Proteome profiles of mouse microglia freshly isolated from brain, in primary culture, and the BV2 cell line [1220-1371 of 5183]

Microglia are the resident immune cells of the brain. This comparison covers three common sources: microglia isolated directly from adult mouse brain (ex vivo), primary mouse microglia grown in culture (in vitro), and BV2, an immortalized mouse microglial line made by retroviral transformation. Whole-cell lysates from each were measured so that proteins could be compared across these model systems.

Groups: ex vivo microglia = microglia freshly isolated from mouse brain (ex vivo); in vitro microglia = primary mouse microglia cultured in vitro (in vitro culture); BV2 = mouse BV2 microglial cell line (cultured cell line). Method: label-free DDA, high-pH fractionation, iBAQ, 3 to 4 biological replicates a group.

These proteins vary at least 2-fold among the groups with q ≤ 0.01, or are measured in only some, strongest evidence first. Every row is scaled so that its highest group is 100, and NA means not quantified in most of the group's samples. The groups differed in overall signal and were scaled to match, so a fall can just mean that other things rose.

Slirp (SRA stem-loop-interacting RNA-binding protein, mitochondrial): ex vivo microglia = 8, in vitro microglia = 12, BV2 = 100; Dpf2 (Zinc finger protein ubi-d4): ex vivo microglia = 100, in vitro microglia = 20, BV2 = 14; Gk (Glycerol kinase): ex vivo microglia = 11, in vitro microglia = 26, BV2 = 100; Tcirg1 (V-type proton ATPase subunit a): ex vivo microglia = 14, in vitro microglia = 94, BV2 = 100; Sting1 (Stimulator of interferon genes protein): ex vivo microglia = 100, in vitro microglia = 21, BV2 = 14; Kdm2a (Lysine-specific demethylase 2A): ex vivo microglia = 100, in vitro microglia = 11, BV2 = 22; Cox17 (Cytochrome c oxidase copper chaperone): ex vivo microglia = 4, in vitro microglia = 4, BV2 = 100; Dst (Dystonin): ex vivo microglia = 100, in vitro microglia = 43, BV2 = 10; Dync2i2 (Cytoplasmic dynein 2 intermediate chain 2): ex vivo microglia = 5, in vitro microglia = 5, BV2 = 100; Nrm (Nurim): ex vivo microglia = 100, in vitro microglia = 5, BV2 = 15; Ncoa3 (Nuclear receptor coactivator 3): ex vivo microglia = 100, in vitro microglia = 8, BV2 = 25; Thbs4 (Thrombospondin-4): ex vivo microglia = 4, in vitro microglia = 100, BV2 = 12; Mllt1 (Btk-PH-domain binding protein): ex vivo microglia = 100, in vitro microglia = NA, BV2 = 8; Rnase4 (Ribonuclease 4): ex vivo microglia = 22, in vitro microglia = 100, BV2 = 8; Galm (Galactose mutarotase): ex vivo microglia = 26, in vitro microglia = 13, BV2 = 100; Rfc5 (Replication factor C subunit 5): ex vivo microglia = 44, in vitro microglia = 11, BV2 = 100; Elp5 (Elongator complex protein 5): ex vivo microglia = 9, in vitro microglia = 46, BV2 = 100; Mlf2 (Myeloid leukemia factor 2): ex vivo microglia = 100, in vitro microglia = 8, BV2 = 12; Iars1 (Isoleucine--tRNA ligase, cytoplasmic): ex vivo microglia = 15, in vitro microglia = 51, BV2 = 100; Hspa4l (Heat shock 70 kDa protein 4L): ex vivo microglia = 52, in vitro microglia = 100, BV2 = 11; Rnf20 (E3 ubiquitin-protein ligase BRE1A): ex vivo microglia = 100, in vitro microglia = 14, BV2 = 21; Zmym3 (Zinc finger MYM-type protein 3): ex vivo microglia = 100, in vitro microglia = 7, BV2 = 11; Wdr77 (Methylosome protein WDR77): ex vivo microglia = 12, in vitro microglia = 13, BV2 = 100; Zfand3 (AN1-type zinc finger protein 3): ex vivo microglia = 100, in vitro microglia = 16, BV2 = 6.
Phf11 (PHD finger protein 11): ex vivo microglia = 61, in vitro microglia = 100, BV2 = 9; Pou2f1 (POU domain, class 2, transcription factor 1): ex vivo microglia = 100, in vitro microglia = 33, BV2 = 12; Mrpl19 (Large ribosomal subunit protein bL19m): ex vivo microglia = 9, in vitro microglia = 22, BV2 = 100; Zc3h18 (Zinc finger CCCH domain-containing protein 18): ex vivo microglia = 100, in vitro microglia = 14, BV2 = 28; Atp6v1g1 (V-type proton ATPase subunit G 1): ex vivo microglia = 16, in vitro microglia = 100, BV2 = 78; Ndufaf6 (NADH dehydrogenase (ubiquinone) complex I, assembly factor 6): ex vivo microglia = 3, in vitro microglia = 12, BV2 = 100; Rhob (Rho-related GTP-binding protein RhoB): ex vivo microglia = 100, in vitro microglia = 36, BV2 = 10; Sec61a2 (Protein transport protein Sec61 subunit alpha isoform 2): ex vivo microglia = 5, in vitro microglia = 21, BV2 = 100; Ppfibp2 (Liprin-beta-2): ex vivo microglia = 19, in vitro microglia = 100, BV2 = 7; Gdap1l1 (Ganglioside-induced differentiation-associated protein 1-like 1): ex vivo microglia = 5, in vitro microglia = NA, BV2 = 100; Tti1 (TELO2-interacting protein 1 homolog): ex vivo microglia = 4, in vitro microglia = NA, BV2 = 100; Rbm10 (RNA-binding protein 10): ex vivo microglia = 100, in vitro microglia = 14, BV2 = 30; Nap1l1 (Nucleosome assembly protein 1-like 1): ex vivo microglia = 12, in vitro microglia = 56, BV2 = 100; Coa7 (Cytochrome c oxidase assembly factor 7): ex vivo microglia = 6, in vitro microglia = 13, BV2 = 100; Ublcp1 (Ubiquitin-like domain-containing CTD phosphatase 1): ex vivo microglia = 100, in vitro microglia = 26, BV2 = 13; Espl1 (Separin): ex vivo microglia = NA, in vitro microglia = 4, BV2 = 100; Smpdl3a (Cyclic GMP-AMP phosphodiesterase SMPDL3A): ex vivo microglia = 8, in vitro microglia = 100, BV2 = NA; Mlkl (Mixed lineage kinase domain-like protein): ex vivo microglia = NA, in vitro microglia = 6, BV2 = 100; Saraf (Store-operated calcium entry-associated regulatory factor): ex vivo microglia = 100, in vitro microglia = 82, BV2 = 14; Znf148 (Zinc finger protein 148): ex vivo microglia = 100, in vitro microglia = 13, BV2 = 13; Setd6 (N-lysine methyltransferase SETD6): ex vivo microglia = 15, in vitro microglia = 4, BV2 = 100; Thoc7 (THO complex subunit 7 homolog): ex vivo microglia = 100, in vitro microglia = 11, BV2 = 29; Abcc1 (Multidrug resistance-associated protein 1): ex vivo microglia = 10, in vitro microglia = 100, BV2 = 61; Pml (Protein PML): ex vivo microglia = 100, in vitro microglia = 74, BV2 = 14.
Trim33 (E3 ubiquitin-protein ligase TRIM33): ex vivo microglia = 100, in vitro microglia = 12, BV2 = 60; Lyn (Tyrosine-protein kinase Lyn): ex vivo microglia = 40, in vitro microglia = 100, BV2 = 13; Cdc73 (Parafibromin): ex vivo microglia = 100, in vitro microglia = 14, BV2 = 26; Gpn3 (GPN-loop GTPase 3): ex vivo microglia = 3, in vitro microglia = NA, BV2 = 100; Glrx5 (Glutaredoxin-related protein 5, mitochondrial): ex vivo microglia = 9, in vitro microglia = NA, BV2 = 100; Ddx27 (Probable ATP-dependent RNA helicase DDX27): ex vivo microglia = 39, in vitro microglia = 12, BV2 = 100; Tomm40 (Mitochondrial import receptor subunit TOM40 homolog): ex vivo microglia = 11, in vitro microglia = 33, BV2 = 100; Vhl (von Hippel-Lindau disease tumor suppressor): ex vivo microglia = 80, in vitro microglia = 100, BV2 = 7; Rbm22 (Pre-mRNA-splicing factor RBM22): ex vivo microglia = 100, in vitro microglia = 12, BV2 = 25; Mvd (Diphosphomevalonate decarboxylase): ex vivo microglia = 12, in vitro microglia = 33, BV2 = 100; Maz (Myc-associated zinc finger protein): ex vivo microglia = 100, in vitro microglia = 2, BV2 = 18; Nudt16l1 (Tudor-interacting repair regulator protein): ex vivo microglia = 100, in vitro microglia = 18, BV2 = 16; Syn1 (Synapsin-1): ex vivo microglia = 100, in vitro microglia = 6, BV2 = 35; Daglb (Diacylglycerol lipase-beta): ex vivo microglia = 51, in vitro microglia = 100, BV2 = 16; Thyn1 (Thymocyte nuclear protein 1): ex vivo microglia = 100, in vitro microglia = 19, BV2 = 17; Aga (N(4)-(beta-N-acetylglucosaminyl)-L-asparaginase): ex vivo microglia = 13, in vitro microglia = 100, BV2 = 64; Spi1 (Transcription factor PU.1): ex vivo microglia = 100, in vitro microglia = 18, BV2 = 7; Aimp1 (Aminoacyl tRNA synthase complex-interacting multifunctional protein 1): ex vivo microglia = 16, in vitro microglia = 48, BV2 = 100; Gna15 (Guanine nucleotide-binding protein subunit alpha-15): ex vivo microglia = 100, in vitro microglia = 37, BV2 = 9; Ewsr1 (RNA-binding protein EWS): ex vivo microglia = 100, in vitro microglia = 26, BV2 = 11; Smc3 (Structural maintenance of chromosomes protein 3): ex vivo microglia = 100, in vitro microglia = 16, BV2 = 14; Ptp4a2 (Protein tyrosine phosphatase type IVA 2): ex vivo microglia = 52, in vitro microglia = 100, BV2 = 12; Exosc6 (Exosome complex component MTR3): ex vivo microglia = 100, in vitro microglia = 14, BV2 = 20; Dnttip1 (Deoxynucleotidyltransferase terminal-interacting protein 1): ex vivo microglia = 100, in vitro microglia = 9, BV2 = 48.
Cpt1a (Carnitine O-palmitoyltransferase 1, liver isoform): ex vivo microglia = 21, in vitro microglia = 100, BV2 = 14; Zfp91 (E3 ubiquitin-protein ligase ZFP91): ex vivo microglia = 100, in vitro microglia = 8, BV2 = 16; Rbm12b2 (RNA-binding protein 12B-B): ex vivo microglia = 100, in vitro microglia = 6, BV2 = 9; Clic4 (Chloride intracellular channel protein 4): ex vivo microglia = 14, in vitro microglia = 60, BV2 = 100; Rad21 (Double-strand-break repair protein rad21 homolog): ex vivo microglia = 100, in vitro microglia = 17, BV2 = 19; Tnfaip2 (Tumor necrosis factor alpha-induced protein 2): ex vivo microglia = NA, in vitro microglia = 9, BV2 = 100; Usf1 (Upstream stimulatory factor 1): ex vivo microglia = 100, in vitro microglia = 4, BV2 = 5; Dnmt1 (DNA (cytosine-5)-methyltransferase 1): ex vivo microglia = 61, in vitro microglia = 14, BV2 = 100; Morc3 (MORC family CW-type zinc finger protein 3): ex vivo microglia = 100, in vitro microglia = 23, BV2 = 15; Ankrd52 (Serine/threonine-protein phosphatase 6 regulatory ankyrin repeat subunit C): ex vivo microglia = NA, in vitro microglia = 9, BV2 = 100; Nampt (Nicotinamide phosphoribosyltransferase): ex vivo microglia = 19, in vitro microglia = 100, BV2 = 78; Actb (Actin, cytoplasmic 1): ex vivo microglia = 70, in vitro microglia = 100, BV2 = 18; Mgmt (Methylated-DNA--protein-cysteine methyltransferase): ex vivo microglia = 100, in vitro microglia = 12, BV2 = 25; Ctbp1 (C-terminal-binding protein 1): ex vivo microglia = 100, in vitro microglia = 28, BV2 = 14; Itpkb (Kinase): ex vivo microglia = 36, in vitro microglia = 100, BV2 = 8; Tubb6 (Tubulin beta-6 chain): ex vivo microglia = 10, in vitro microglia = 63, BV2 = 100; Bzw2 (eIF5-mimic protein 1): ex vivo microglia = 13, in vitro microglia = 17, BV2 = 100; Adss2 (Adenylosuccinate synthetase isozyme 2): ex vivo microglia = 17, in vitro microglia = 58, BV2 = 100; Maged2 (Melanoma-associated antigen D1): ex vivo microglia = 7, in vitro microglia = 54, BV2 = 100; Dffa (DNA fragmentation factor subunit alpha): ex vivo microglia = 100, in vitro microglia = 14, BV2 = 19; Suox (Sulfite oxidase, mitochondrial): ex vivo microglia = 100, in vitro microglia = 7, BV2 = 6; Msh2 (DNA mismatch repair protein Msh2): ex vivo microglia = 60, in vitro microglia = 12, BV2 = 100; Tpst2 (Protein-tyrosine sulfotransferase 2): ex vivo microglia = 100, in vitro microglia = 17, BV2 = 5; Phf21a (PHD finger protein 21A): ex vivo microglia = 100, in vitro microglia = 3, BV2 = 7.
Gpc4 (Glypican-4): ex vivo microglia = 5, in vitro microglia = 100, BV2 = NA; Cflar (CASP8 and FADD-like apoptosis regulator): ex vivo microglia = 100, in vitro microglia = 20, BV2 = 4; Gna12 (Guanine nucleotide-binding protein subunit alpha-12): ex vivo microglia = 29, in vitro microglia = 100, BV2 = 6; Tia1 (Cytotoxic granule associated RNA binding protein TIA1): ex vivo microglia = 100, in vitro microglia = 27, BV2 = 8; Slc4a4 (Electrogenic sodium bicarbonate cotransporter 1): ex vivo microglia = 100, in vitro microglia = 7, BV2 = NA; Bola1 (BolA-like protein 1): ex vivo microglia = 55, in vitro microglia = 8, BV2 = 100; Eef1b (Elongation factor 1-beta): ex vivo microglia = 10, in vitro microglia = 39, BV2 = 100; Zbtb20 (Zinc finger and BTB domain-containing protein 20): ex vivo microglia = 100, in vitro microglia = 6, BV2 = NA; Mpp1 (55 kDa erythrocyte membrane protein): ex vivo microglia = 12, in vitro microglia = 100, BV2 = 36; Agpat3 (1-acyl-sn-glycerol-3-phosphate acyltransferase gamma): ex vivo microglia = 100, in vitro microglia = 97, BV2 = 10; Taf3 (Transcription initiation factor TFIID subunit 3): ex vivo microglia = 100, in vitro microglia = 3, BV2 = 4; Mta1 (Metastasis-associated protein MTA1): ex vivo microglia = 100, in vitro microglia = 12, BV2 = 24; Ddx10 (Probable ATP-dependent RNA helicase DDX10): ex vivo microglia = 35, in vitro microglia = 6, BV2 = 100; Ywhah (14-3-3 protein eta): ex vivo microglia = 100, in vitro microglia = 56, BV2 = 18; Hsf1 (Heat shock factor protein 1): ex vivo microglia = 100, in vitro microglia = 61, BV2 = 5; Trit1 (tRNA dimethylallyltransferase): ex vivo microglia = 100, in vitro microglia = 5, BV2 = 94; Mttp (Microsomal triglyceride transfer protein large subunit): ex vivo microglia = 100, in vitro microglia = 37, BV2 = 6; Fam210a (Protein FAM210A): ex vivo microglia = 10, in vitro microglia = 6, BV2 = 100; Gemin4 (Gem (Nuclear organelle) associated protein 4): ex vivo microglia = 10, in vitro microglia = 9, BV2 = 100; Entpd1 (Ectonucleoside triphosphate diphosphohydrolase 1): ex vivo microglia = 100, in vitro microglia = 78, BV2 = 14; Rcc1 (Regulator of chromosome condensation): ex vivo microglia = 100, in vitro microglia = 17, BV2 = 17; Kansl2 (KAT8 regulatory NSL complex subunit 2): ex vivo microglia = 100, in vitro microglia = 8, BV2 = 11; Tacc2 (Transforming acidic coiled-coil-containing protein 2): ex vivo microglia = 5, in vitro microglia = NA, BV2 = 100; Usp48 (Ubiquitin carboxyl-terminal hydrolase 48): ex vivo microglia = 100, in vitro microglia = 12, BV2 = 56.
Mib2 (E3 ubiquitin-protein ligase MIB2): ex vivo microglia = 100, in vitro microglia = 8, BV2 = 21; Mrps5 (Small ribosomal subunit protein uS5m): ex vivo microglia = 10, in vitro microglia = 33, BV2 = 100; Kmt5c (Histone-lysine N-methyltransferase KMT5C): ex vivo microglia = 100, in vitro microglia = NA, BV2 = 5; Ints12 (Integrator complex subunit 12): ex vivo microglia = 100, in vitro microglia = 11, BV2 = 43; Nucb2 (Nucleobindin-2): ex vivo microglia = 16, in vitro microglia = 100, BV2 = 28; Ttc12 (Tetratricopeptide repeat protein 12): ex vivo microglia = 100, in vitro microglia = NA, BV2 = 3; Cd9 (CD9 antigen): ex vivo microglia = 18, in vitro microglia = 100, BV2 = 17; P2ry12 (P2Y purinoceptor 12): ex vivo microglia = 100, in vitro microglia = 7, BV2 = NA; Ppp4r3b (Serine/threonine-protein phosphatase 4 regulatory subunit 3B): ex vivo microglia = 100, in vitro microglia = 6, BV2 = 70; Myo1g (Unconventional myosin-Ig): ex vivo microglia = 15, in vitro microglia = 100, BV2 = 46; Ncoa5 (Nuclear receptor coactivator 5): ex vivo microglia = 100, in vitro microglia = 13, BV2 = 35; Nsun2 (RNA cytosine C(5)-methyltransferase NSUN2): ex vivo microglia = 38, in vitro microglia = 16, BV2 = 100; Ctsh (Pro-cathepsin H): ex vivo microglia = 12, in vitro microglia = 100, BV2 = NA; Uhrf1 (E3 ubiquitin-protein ligase UHRF1): ex vivo microglia = 9, in vitro microglia = NA, BV2 = 100; Nol6 (Nucleolar protein 6): ex vivo microglia = 38, in vitro microglia = 9, BV2 = 100; Ehd3 (EH domain-containing protein 3): ex vivo microglia = 39, in vitro microglia = 100, BV2 = 4; Utp4 (U3 small nucleolar RNA-associated protein 4 homolog): ex vivo microglia = 43, in vitro microglia = 11, BV2 = 100; Tmem43 (Transmembrane protein 43): ex vivo microglia = 47, in vitro microglia = 100, BV2 = 15; Atf2 (Cyclic AMP-dependent transcription factor ATF-2): ex vivo microglia = 100, in vitro microglia = 9, BV2 = 33; Kat7 (Histone acetyltransferase KAT7): ex vivo microglia = 100, in vitro microglia = 14, BV2 = 15; Elmo2 (Engulfment and cell motility protein 2): ex vivo microglia = 14, in vitro microglia = 98, BV2 = 100; Cybc1 (Cytochrome b-245 chaperone 1): ex vivo microglia = 82, in vitro microglia = 100, BV2 = 13; Ino80c (INO80 complex subunit C): ex vivo microglia = 100, in vitro microglia = 9, BV2 = 21; Znf787 (Zinc finger protein 787): ex vivo microglia = 100, in vitro microglia = 11, BV2 = 8.
Tle4 (Transducin-like enhancer protein 4): ex vivo microglia = 100, in vitro microglia = NA, BV2 = 8; Esyt1 (Extended synaptotagmin-1): ex vivo microglia = 16, in vitro microglia = 100, BV2 = 40; Armc6 (Armadillo repeat-containing protein 6): ex vivo microglia = 16, in vitro microglia = 9, BV2 = 100; Rfx1 (MHC class II regulatory factor RFX1): ex vivo microglia = 100, in vitro microglia = 13, BV2 = 19; Cpd (Carboxypeptidase D): ex vivo microglia = 10, in vitro microglia = 100, BV2 = 18; Dop1a (Protein DOP1A): ex vivo microglia = 4, in vitro microglia = NA, BV2 = 100; Fundc2 (FUN14 domain-containing protein 2): ex vivo microglia = 6, in vitro microglia = 14, BV2 = 100; Sparc (SPARC): ex vivo microglia = 100, in vitro microglia = 19, BV2 = NA.